== Proteome of human BEAS-2B bronchial epithelial cells after 24 h exposure to 1, 2.5 and 5 µM cadmium chloride ==

BEAS-2B is a non-cancerous human bronchial epithelial cell line that is widely used to model airway responses to inhaled toxicants. The cells were exposed to cadmium chloride for 24 h, and whole-cell proteins were measured by label-free shotgun proteomics. Cadmium is a lung carcinogen that binds thiol groups, displaces zinc and causes oxidative and protein-folding stress. It is a classic inducer of metallothioneins, the small cysteine-rich proteins that sequester metal ions.

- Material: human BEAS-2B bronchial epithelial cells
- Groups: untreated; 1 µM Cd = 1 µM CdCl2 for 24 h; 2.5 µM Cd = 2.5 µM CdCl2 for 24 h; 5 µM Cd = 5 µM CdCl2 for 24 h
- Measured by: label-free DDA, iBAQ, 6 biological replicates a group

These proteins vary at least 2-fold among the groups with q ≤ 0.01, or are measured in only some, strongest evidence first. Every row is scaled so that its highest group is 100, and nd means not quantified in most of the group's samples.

- MT2A, Metallothionein-2 — untreated = 12, 1 µM Cd = 100, 2.5 µM Cd = 97, 5 µM Cd = 70
- HSPA1B/HSPA1A, Heat shock 70 kDa protein 1B — untreated = 27, 1 µM Cd = 27, 2.5 µM Cd = 40, 5 µM Cd = 100
- DNAJB1, DnaJ homolog subfamily B member 1 — untreated = 26, 1 µM Cd = 22, 2.5 µM Cd = 35, 5 µM Cd = 100
- TFRC, Transferrin receptor protein 1 — untreated = 18, 1 µM Cd = 48, 2.5 µM Cd = 100, 5 µM Cd = 88
- RNH1, Ribonuclease inhibitor — untreated = 100, 1 µM Cd = 87, 2.5 µM Cd = 70, 5 µM Cd = 35
- COX4I1, Cytochrome c oxidase subunit 4 isoform 1, mitochondrial — untreated = 88, 1 µM Cd = 13, 2.5 µM Cd = 100, 5 µM Cd = 69
- EFEMP1, EGF-containing fibulin-like extracellular matrix protein 1 — untreated = 35, 1 µM Cd = 28, 2.5 µM Cd = 55, 5 µM Cd = 100
- PFN2, Profilin-2 — untreated = 86, 1 µM Cd = 100, 2.5 µM Cd = 78, 5 µM Cd = 48

Metallothionein-2 is already about eight-fold higher at 1 µM than in untreated cells. The heat shock proteins HSP70 (HSPA1A/HSPA1B) and DNAJB1 rise mainly at 5 µM, consistent with proteotoxic stress at the top dose. Transferrin receptor also increases with cadmium, peaking at 2.5 µM.